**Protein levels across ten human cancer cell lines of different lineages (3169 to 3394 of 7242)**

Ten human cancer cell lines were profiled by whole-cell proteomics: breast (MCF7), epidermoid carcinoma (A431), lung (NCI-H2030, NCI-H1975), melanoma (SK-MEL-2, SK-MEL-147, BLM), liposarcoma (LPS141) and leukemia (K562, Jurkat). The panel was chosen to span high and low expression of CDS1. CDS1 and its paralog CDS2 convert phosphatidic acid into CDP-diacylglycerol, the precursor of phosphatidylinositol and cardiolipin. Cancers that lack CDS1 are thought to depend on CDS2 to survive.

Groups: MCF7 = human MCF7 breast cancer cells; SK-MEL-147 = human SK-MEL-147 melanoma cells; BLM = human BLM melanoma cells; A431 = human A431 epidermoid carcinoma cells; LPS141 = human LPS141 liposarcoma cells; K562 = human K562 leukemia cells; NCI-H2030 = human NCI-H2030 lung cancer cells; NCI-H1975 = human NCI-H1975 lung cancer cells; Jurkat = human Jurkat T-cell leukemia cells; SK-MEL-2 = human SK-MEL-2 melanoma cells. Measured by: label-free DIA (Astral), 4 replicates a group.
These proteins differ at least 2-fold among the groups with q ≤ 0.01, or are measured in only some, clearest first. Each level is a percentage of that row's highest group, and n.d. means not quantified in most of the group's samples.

gene_name	protein	MCF7	SK-MEL-147	BLM	A431	LPS141	K562	NCI-H2030	NCI-H1975	Jurkat	SK-MEL-2
KIRREL1	Kin of IRRE-like protein 1	n.d.	61	72	47	65	n.d.	57	100	24	61
E2F3	Transcription factor E2F3	43	78	77	22	70	57	72	35	100	57
ANKRD40	Ankyrin repeat domain-containing protein 40	62	77	31	83	100	31	71	37	61	57
PKM	Pyruvate kinase PKM	77	77	66	84	100	28	79	98	64	92
NFKBIA	NF-kappa-B inhibitor alpha	68	34	84	n.d.	100	38	37	90	42	9
TMF1	TATA element modulatory factor	52	46	33	55	46	33	35	100	38	51
SUMF2	Inactive C-alpha-formylglycine-generating enzyme 2	46	34	41	64	86	61	100	62	26	87
SCO1	Protein SCO1 homolog, mitochondrial	57	68	53	31	41	62	99	100	87	68
NDUFV1	NADH dehydrogenase [ubiquinone] flavoprotein 1, mitochondrial	100	67	95	81	42	87	96	85	51	79
GOLM1	Golgi membrane protein 1	25	47	51	93	63	n.d.	55	100	29	45
AMOTL2	Angiomotin-like protein 2	27	29	100	35	41	n.d.	27	61	n.d.	21
APBB1IP	Amyloid beta A4 precursor protein-binding family B member 1-interacting protein	n.d.	24	99	n.d.	30	n.d.	n.d.	n.d.	100	19
TP53I11	Tumor protein p53-inducible protein 11	100	n.d.	n.d.	n.d.	57	n.d.	n.d.	22	51	n.d.
PURB	Transcriptional regulator protein Pur-beta	72	80	79	57	67	46	68	80	39	100
MINK1	Misshapen-like kinase 1	37	29	63	34	34	36	63	100	23	37
MVB12B	Multivesicular body subunit 12B	36	25	31	13	46	n.d.	n.d.	22	100	32
PTPRG	Receptor-type tyrosine-protein phosphatase gamma	n.d.	22	36	n.d.	100	n.d.	28	78	n.d.	51
LIG4	DNA ligase 4	38	84	92	48	81	36	34	35	100	57
RAB22A	Ras-related protein Rab-22A	100	33	53	40	33	21	53	42	30	38
GATAD2A	Transcriptional repressor p66-alpha	70	56	42	58	59	97	38	82	100	58
NPTN	Neuroplastin	47	49	47	68	100	29	47	100	35	56
RIPK2	Receptor-interacting serine/threonine-protein kinase 2	70	100	30	55	93	35	41	33	n.d.	42
SYK	Tyrosine-protein kinase SYK	23	n.d.	n.d.	71	14	69	n.d.	n.d.	100	n.d.
CFDP1	Craniofacial development protein 1	75	61	33	74	40	36	100	68	61	45
POLR1B	DNA-directed RNA polymerase I subunit RPA2	35	90	84	68	53	42	59	44	66	100
TOR3A	Torsin-3A	100	32	17	32	34	46	38	48	44	37
RBSN	Rabenosyn-5	100	67	97	51	73	83	37	99	23	71
PHKA1	Phosphorylase b kinase regulatory subunit alpha, skeletal muscle isoform	65	57	65	77	34	44	100	88	92	n.d.
SMAD4	Mothers against decapentaplegic homolog 4	28	94	100	72	62	47	73	75	45	84
GAPDH	Glyceraldehyde-3-phosphate dehydrogenase	51	52	51	53	100	29	74	56	34	62
SPPL2A	Signal peptide peptidase-like 2A	100	26	32	63	80	77	61	38	16	56
POLR3E	DNA-directed RNA polymerase III subunit RPC5	32	59	33	52	31	100	52	46	38	56
POLRMT	DNA-directed RNA polymerase, mitochondrial	35	55	41	54	65	100	75	58	80	70
SLC25A15	Mitochondrial ornithine transporter 1	88	87	53	39	24	32	100	40	28	48
TXNL4B	Thioredoxin-like protein 4B	27	100	49	28	31	32	39	39	49	43
STXBP3	Syntaxin-binding protein 3	80	35	44	100	40	72	60	52	42	82
WASHC5	WASH complex subunit 5	100	64	70	62	70	40	51	53	52	71
SDR39U1	Epimerase family protein SDR39U1	87	62	44	20	28	39	96	58	100	68
MEF2D	Myocyte-specific enhancer factor 2D	17	59	100	29	36	18	88	51	31	47
ZC3H7B	Zinc finger CCCH domain-containing protein 7B	53	76	71	61	88	70	75	64	31	100
ETS1	Protein C-ets-1	n.d.	39	37	n.d.	37	n.d.	13	11	100	12
MRC2	C-type mannose receptor 2	13	28	78	n.d.	100	13	61	21	18	n.d.
NISCH	Nischarin	44	49	54	37	49	55	39	29	100	39
COPG1	Coatomer subunit gamma-1	78	76	85	63	90	43	50	100	54	58
RRM2B	Ribonucleoside-diphosphate reductase subunit M2 B	100	32	26	34	62	23	68	35	29	22
FAM114A2	Protein FAM114A2	35	66	51	52	100	82	57	50	73	71
LCMT1	Leucine carboxyl methyltransferase 1	88	38	35	60	52	62	54	52	85	100
UBAP2L	Ubiquitin-associated protein 2-like	45	90	100	57	61	56	76	87	50	63
SERINC1	Serine incorporator 1	90	44	100	49	68	26	51	44	24	71
FERMT1	Fermitin family homolog 1	n.d.	85	65	83	30	n.d.	59	100	n.d.	n.d.
SCAF4	SR-related and CTD-associated factor 4	64	32	53	64	88	99	35	43	100	70
CLASP2	CLIP-associating protein 2	50	73	61	40	95	100	57	82	91	39
PGK1	Phosphoglycerate kinase 1	51	49	71	54	36	37	100	94	52	88
BCAT2	Branched-chain-amino-acid aminotransferase, mitochondrial	100	58	55	82	44	53	39	47	64	63
CWC27	Spliceosome-associated protein CWC27 homolog	55	76	59	43	67	84	72	57	100	36
STX17	Syntaxin-17	100	31	40	63	35	87	58	55	94	53
GRIPAP1	GRIP1-associated protein 1	100	49	28	77	44	59	41	34	83	48
SEC23IP	SEC23-interacting protein	97	78	41	87	52	25	71	88	41	100
ARID1A	AT-rich interactive domain-containing protein 1A	51	50	63	51	72	85	38	39	100	41
ABLIM1	Actin-binding LIM protein 1	32	n.d.	n.d.	89	84	n.d.	72	100	53	23
TBC1D2	TBC1 domain family member 2A	47	22	41	100	36	21	76	90	n.d.	n.d.
GSK3A	Glycogen synthase kinase-3 alpha	88	98	100	81	85	99	68	35	81	81
ZMYM1	Zinc finger MYM-type protein 1	37	26	100	81	87	57	68	56	24	34
RALGAPB	Ral GTPase-activating protein subunit beta	100	47	36	47	37	38	94	72	72	64
CDC25C	M-phase inducer phosphatase 3	34	44	45	80	62	70	47	100	55	40
MCRIP1	Mapk-regulated corepressor-interacting protein 1	54	63	57	34	100	61	69	43	71	50
SMURF2	E3 ubiquitin-protein ligase SMURF2	46	100	100	39	83	19	50	41	23	29
XPNPEP1	Xaa-Pro aminopeptidase 1	42	62	45	58	50	38	61	43	100	62
UBR5	E3 ubiquitin-protein ligase UBR5	73	72	44	100	65	99	68	59	72	46
OIP5	Protein Mis18-beta	20	41	32	52	58	56	29	54	100	22
UBE2B	Ubiquitin-conjugating enzyme E2 B	34	69	88	45	83	25	54	17	28	100
BCL2L1	Bcl-2-like protein 1	45	55	87	70	27	100	66	60	28	25
GRPEL1	GrpE protein homolog 1, mitochondrial	92	61	72	59	35	69	82	100	71	63
ACTR8	Actin-related protein 8	43	95	64	41	100	40	70	72	62	84
NOSTRIN	Nostrin	n.d.	14	24	n.d.	16	100	21	n.d.	n.d.	15
HDHD2	Haloacid dehalogenase-like hydrolase domain-containing protein 2	30	18	59	60	36	75	46	43	74	100
RB1CC1	RB1-inducible coiled-coil protein 1	40	67	100	70	77	66	90	61	39	77
STC2	Stanniocalcin-2	100	29	83	n.d.	27	n.d.	n.d.	17	n.d.	n.d.
WDR13	WD repeat-containing protein 13	43	29	34	53	34	37	43	100	30	55
PPA1	Inorganic pyrophosphatase	60	49	100	87	38	77	48	89	72	43
FLVCR1	Choline/ethanolamine transporter FLVCR1	6	15	25	63	24	25	53	100	37	16
HIRA	Protein HIRA	51	43	37	41	37	100	32	46	82	64
RUFY2	RUN and FYVE domain-containing protein 2	64	58	100	39	43	19	65	73	n.d.	23
HSP90B1	Endoplasmin	42	78	67	100	65	56	46	54	40	67
ZRANB2	Zinc finger Ran-binding domain-containing protein 2	24	100	79	61	69	82	53	58	54	74
ARSA	Arylsulfatase A	46	90	26	67	90	49	85	100	62	25
S100P	Protein S100-P	100	n.d.	n.d.	n.d.	n.d.	16	n.d.	n.d.	n.d.	n.d.
COG6	Conserved oligomeric Golgi complex subunit 6	100	49	43	61	49	51	58	37	56	45
FAM32A	Protein FAM32A	42	100	66	33	58	30	82	57	43	63
GIMAP5	GTPase IMAP family member 5	n.d.	n.d.	n.d.	n.d.	5	n.d.	n.d.	n.d.	100	n.d.
NEIL2	Endonuclease 8-like 2	17	71	82	34	33	25	100	59	32	44
CIB1	Calcium and integrin-binding protein 1	100	26	20	48	31	63	65	28	48	21
GPI	Glucose-6-phosphate isomerase	76	60	73	81	37	65	100	62	64	52
RFT1	Man(5)GlcNAc(2)-PP-dolichol translocation protein RFT1	55	52	71	56	97	29	49	72	100	51
COG4	Conserved oligomeric Golgi complex subunit 4	100	53	47	68	55	45	54	36	38	41
PITPNB	Phosphatidylinositol transfer protein beta isoform	51	72	71	50	85	39	57	100	75	35
MIPEP	Mitochondrial intermediate peptidase	92	54	44	100	34	68	62	82	79	44
ATAD3A	ATPase family AAA domain-containing protein 3A	35	30	54	53	46	100	32	37	62	74
ZMYND11	Zinc finger MYND domain-containing protein 11	77	100	83	62	77	23	87	53	57	68
TRIM26	Tripartite motif-containing protein 26	91	64	43	64	71	n.d.	54	100	68	48
HNRNPLL	Heterogeneous nuclear ribonucleoprotein L-like	53	48	43	54	37	100	66	49	27	64
RIOK1	Serine/threonine-protein kinase RIO1	30	60	47	41	67	100	79	67	99	57
MMAA	Methylmalonic aciduria type A protein, mitochondrial	31	20	14	16	25	n.d.	n.d.	21	100	23
ACOT9	Acyl-coenzyme A thioesterase 9, mitochondrial	50	100	60	92	46	68	88	97	n.d.	75
GGCX	Vitamin K-dependent gamma-carboxylase	90	31	77	58	100	31	49	94	n.d.	86
RHBDF2	Inactive rhomboid protein 2	51	n.d.	13	100	54	n.d.	37	47	n.d.	23
RTCA	RNA 3'-terminal phosphate cyclase	19	15	37	100	43	53	26	36	27	44
PSMA2	Proteasome subunit alpha type-2	42	35	28	51	34	100	44	38	47	35
GYS1	Glycogen [starch] synthase, muscle	66	67	100	90	54	30	98	46	67	75
UBN2	Ubinuclein-2	40	n.d.	19	27	n.d.	100	24	29	18	25
TMEM68	DGAT1/2-independent enzyme synthesizing storage lipids	43	45	35	70	89	100	61	27	90	71
CST3	Cystatin-C	89	100	40	78	54	21	54	85	n.d.	46
IDH3G	Isocitrate dehydrogenase [NAD] subunit gamma, mitochondrial	100	43	56	60	55	86	72	62	25	68
RNASEL	2-5A-dependent ribonuclease	65	24	n.d.	52	100	89	n.d.	n.d.	88	44
GSTM4	Glutathione S-transferase Mu 4	n.d.	n.d.	n.d.	89	80	20	73	32	31	100
MRPL11	Large ribosomal subunit protein uL11m	19	31	27	37	28	30	32	100	27	23
UBR1	E3 ubiquitin-protein ligase UBR1	31	67	27	44	100	50	42	32	60	50
DYNC2H1	Cytoplasmic dynein 2 heavy chain 1	21	38	100	n.d.	27	n.d.	76	95	28	57
DUS1L	tRNA-dihydrouridine(16/17) synthase [NAD(P)(+)]-like	92	41	28	85	45	63	27	61	100	50
NAP1L4	Nucleosome assembly protein 1-like 4	49	92	91	70	82	100	36	81	93	74
LMNB1	Lamin-B1	86	69	65	76	91	83	59	45	100	68
APAF1	Apoptotic protease-activating factor 1	60	42	82	85	92	73	100	50	34	75
PREB	Guanine nucleotide-exchange factor SEC12	100	44	45	58	76	85	92	47	81	71
TUBGCP5	Gamma-tubulin complex component 5	48	58	34	67	100	50	96	39	79	53
LRRK1	Leucine-rich repeat serine/threonine-protein kinase 1	36	19	35	100	54	66	42	79	39	45
ATPAF1	ATP synthase mitochondrial F1 complex assembly factor 1	61	57	100	60	64	62	25	66	62	62
ENPP4	Bis(5'-adenosyl)-triphosphatase ENPP4	55	21	n.d.	n.d.	65	n.d.	27	n.d.	83	100
PDHX	Pyruvate dehydrogenase protein X component, mitochondrial	42	53	100	31	40	80	43	66	49	52
ASB9	Ankyrin repeat and SOCS box protein 9	n.d.	41	n.d.	n.d.	n.d.	n.d.	89	16	n.d.	100
ALKBH3	Alpha-ketoglutarate-dependent dioxygenase alkB homolog 3	19	46	85	53	100	69	17	88	93	49
SLC33A1	Acetyl-coenzyme A transporter 1	65	57	33	98	100	53	46	68	28	84
WIZ	Protein Wiz	74	100	62	37	81	70	40	84	43	58
SSBP4	Single-stranded DNA-binding protein 4	60	87	49	37	25	100	97	67	83	41
EIF4G3	Eukaryotic translation initiation factor 4 gamma 3	70	46	100	57	78	49	87	40	62	77
CENPU	Centromere protein U	45	76	52	64	90	100	42	37	97	41
RFC1	Replication factor C subunit 1	52	66	51	59	48	40	63	66	100	66
SGPP1	Sphingosine-1-phosphate phosphatase 1	63	32	32	33	37	20	100	58	30	33
YBX2	Y-box-binding protein 2	86	39	24	35	29	100	34	19	30	12
IMPDH2	Inosine-5'-monophosphate dehydrogenase 2	38	93	86	53	64	64	51	99	81	100
TUBB	Tubulin beta chain	43	51	36	100	61	72	68	64	52	50
TCF20	Transcription factor 20	32	45	38	74	50	41	31	47	38	100
LUC7L2	Putative RNA-binding protein Luc7-like 2	46	41	41	51	35	100	35	48	60	53
BORCS6	BLOC-1-related complex subunit 6	91	37	35	30	36	55	70	55	100	42
USP33	Ubiquitin carboxyl-terminal hydrolase 33	24	100	78	79	57	25	49	45	22	58
ATP6V1A	V-type proton ATPase catalytic subunit A	34	57	48	52	73	64	45	39	54	100
KIF21A	Kinesin-like protein KIF21A	59	31	23	64	28	76	100	54	22	47
SARNP	SAP domain-containing ribonucleoprotein	63	75	47	56	55	100	52	42	94	52
CLK3	Dual specificity protein kinase CLK3	96	100	38	77	82	36	74	38	83	83
SKIC8	Superkiller complex protein 8	55	92	41	61	71	40	86	53	81	100
DNAJC9	DnaJ homolog subfamily C member 9	68	65	100	48	61	91	43	77	93	49
EXOSC8	Exosome complex component RRP43	46	100	80	59	38	90	50	50	53	51
UBR4	E3 ubiquitin-protein ligase UBR4	48	48	100	51	59	78	61	54	63	81
OXNAD1	Oxidoreductase NAD-binding domain-containing protein 1	33	26	39	16	20	100	15	27	26	49
EDC3	Enhancer of mRNA-decapping protein 3	48	71	39	58	100	62	57	49	59	61
NEFL	Neurofilament light polypeptide	n.d.	100	n.d.	n.d.	36	n.d.	17	n.d.	n.d.	n.d.
SH2B1	SH2B adapter protein 1	53	50	83	45	51	22	97	43	27	100
CYP2S1	Cytochrome P450 2S1	n.d.	n.d.	n.d.	100	24	10	n.d.	12	n.d.	n.d.
PRTFDC1	Phosphoribosyltransferase domain-containing protein 1	10	100	n.d.	18	n.d.	22	n.d.	29	n.d.	n.d.
FAM120B	Constitutive coactivator of peroxisome proliferator-activated receptor gamma	100	39	34	84	72	55	43	33	61	77
DNTTIP2	Deoxynucleotidyltransferase terminal-interacting protein 2	42	80	72	100	86	94	83	60	55	69
KMT2A	Histone-lysine N-methyltransferase 2A	59	60	77	42	55	59	53	100	62	34
AFG2A	ATPase family gene 2 protein homolog A	38	87	72	55	60	100	89	63	88	84
COL18A1	Collagen alpha-1(XVIII) chain	43	68	16	n.d.	38	36	n.d.	100	n.d.	14
TPD52	Tumor protein D52	82	37	n.d.	62	29	n.d.	100	57	69	51
MECR	Enoyl-[acyl-carrier-protein] reductase, mitochondrial	50	32	34	40	66	100	56	53	51	43
ANKZF1	tRNA endonuclease ANKZF1	44	94	49	68	34	100	58	39	60	57
STAT1	Signal transducer and activator of transcription 1-alpha/beta	90	80	85	96	85	45	55	70	65	100
HSCB	Iron-sulfur cluster co-chaperone protein HscB	100	24	26	33	39	31	41	63	24	21
MTR	Methionine synthase	55	100	62	43	72	68	41	68	75	76
GOT1	Aspartate aminotransferase, cytoplasmic	49	36	36	52	80	100	51	50	38	45
IRAK4	Interleukin-1 receptor-associated kinase 4	55	41	35	40	54	100	33	30	75	24
ITGB2	Integrin beta-2	n.d.	n.d.	n.d.	n.d.	15	n.d.	n.d.	n.d.	100	n.d.
RARS1	Arginine--tRNA ligase, cytoplasmic	56	78	60	64	74	56	67	47	48	100
FAM216A	Protein FAM216A	n.d.	39	100	n.d.	n.d.	n.d.	n.d.	n.d.	n.d.	18
FMNL2	Formin-like protein 2	n.d.	26	33	32	18	n.d.	100	58	22	46
NTMT1	N-terminal Xaa-Pro-Lys N-methyltransferase 1	73	74	67	34	52	100	53	88	52	70
NANS	N-acetylneuraminate-9-phosphate synthase	97	34	38	35	45	100	35	60	35	53
LYRM7	Complex III assembly factor LYRM7	26	52	45	41	37	100	32	41	61	32
ASH2L	Set1/Ash2 histone methyltransferase complex subunit ASH2	53	43	30	40	49	100	36	38	51	50
IFI16	Gamma-interferon-inducible protein 16	n.d.	100	45	47	75	n.d.	n.d.	51	91	41
PRRC2B	Protein PRRC2B	100	88	97	58	61	40	50	49	70	91
GATAD2B	Transcriptional repressor p66-beta	46	67	100	48	42	45	38	59	39	61
RLIG1	RNA ligase 1	21	100	63	44	41	53	40	52	56	54
MUTYH	Adenine DNA glycosylase	29	76	35	59	62	32	100	25	81	37
FRMD5	FERM domain-containing protein 5	22	100	n.d.	12	46	n.d.	n.d.	29	n.d.	72
FAM83D	Protein FAM83D	33	49	100	65	48	46	90	55	21	39
PRRC2A	Protein PRRC2A	48	62	55	47	53	100	54	61	34	55
NRM	Nurim	55	68	33	100	61	52	87	42	53	54
NCOA7	Nuclear receptor coactivator 7	33	23	45	49	43	85	100	47	56	61
SLC23A2	Solute carrier family 23 member 2	n.d.	70	29	38	45	n.d.	22	28	14	100
MBTD1	MBT domain-containing protein 1	100	30	16	41	45	58	27	n.d.	98	31
PHLDA2	Pleckstrin homology-like domain family A member 2	29	77	77	100	77	n.d.	18	18	n.d.	18
GON7	EKC/KEOPS complex subunit GON7	78	24	44	22	25	49	100	19	31	43
LRCH1	Leucine-rich repeat and calponin homology domain-containing protein 1	95	100	88	46	51	28	59	28	50	56
TCP1	T-complex protein 1 subunit alpha	43	58	64	88	66	100	61	69	95	69
CIAO2A	Cytosolic iron-sulfur assembly component 2A	51	65	26	50	48	100	40	31	46	56
DDX31	ATP-dependent DNA helicase DDX31	67	100	94	41	42	48	35	35	97	64
STAT6	Signal transducer and activator of transcription 6	61	40	34	95	44	27	51	36	100	53
SRGAP2	SLIT-ROBO Rho GTPase-activating protein 2	72	74	50	49	52	60	37	45	31	100
AFG3L2	Mitochondrial inner membrane m-AAA protease component AFG3L2	57	45	68	79	56	100	65	61	57	87
CC2D1B	Coiled-coil and C2 domain-containing protein 1B	51	87	58	38	100	66	56	56	57	70
PYGO2	Pygopus homolog 2	88	85	100	53	43	22	91	92	33	56
ANXA7	Annexin A7	100	41	76	88	67	95	97	99	56	55
MINDY3	Ubiquitin carboxyl-terminal hydrolase MINDY-3	39	51	65	28	65	50	52	29	35	100
UTP20	Small subunit processome component 20 homolog	45	89	99	56	74	67	67	71	100	82
PGK2	Phosphoglycerate kinase 2	54	46	97	50	38	35	100	87	69	84
COPB1	Coatomer subunit beta	89	70	83	61	84	47	54	100	60	63
MTHFS	5-formyltetrahydrofolate cyclo-ligase	100	48	42	54	55	54	78	31	44	82
CIAO2B	Cytosolic iron-sulfur assembly component 2B	90	100	49	59	37	57	86	64	44	79
RAD54B	DNA repair and recombination protein RAD54B	55	78	73	72	56	24	100	45	62	34
TICAM2/TMED7	TIR domain-containing adapter molecule 2	100	88	86	71	93	33	46	42	37	84
STBD1	Starch-binding domain-containing protein 1	100	24	18	48	34	n.d.	42	88	n.d.	64
DHX35	Probable ATP-dependent RNA helicase DHX35	42	91	84	42	61	49	83	36	100	61
PGP	Glycerol-3-phosphate phosphatase	100	53	47	42	41	68	56	65	49	50
HSD17B7	3-keto-steroid reductase/17-beta-hydroxysteroid dehydrogenase 7	30	21	31	43	15	38	36	25	100	34
CCDC88C	Protein Daple	75	n.d.	25	37	n.d.	23	28	n.d.	100	n.d.
DNAAF5	Dynein axonemal assembly factor 5	89	34	86	100	48	50	60	95	65	29
ZNG1A/ZNG1B	Zinc-regulated GTPase metalloprotein activator 1A	97	42	80	81	68	80	48	37	100	59
WDR70	WD repeat-containing protein 70	37	80	52	85	83	63	73	100	93	32
SOWAHC	Ankyrin repeat domain-containing protein SOWAHC	36	49	73	100	63	n.d.	68	91	n.d.	82
ATP6V1H	V-type proton ATPase subunit H	40	64	52	45	100	71	71	52	57	100
USP19	Ubiquitin carboxyl-terminal hydrolase 19	25	70	63	26	40	44	32	34	55	100
ZNF652	Zinc finger protein 652	100	n.d.	11	27	27	23	15	n.d.	20	29
ESRP2	Epithelial splicing regulatory protein 2	100	n.d.	n.d.	79	n.d.	n.d.	19	27	n.d.	n.d.
GCC1	GRIP and coiled-coil domain-containing protein 1	100	59	54	74	36	49	65	62	50	76
DEPDC7	DEP domain-containing protein 7	n.d.	14	39	10	10	19	n.d.	100	n.d.	11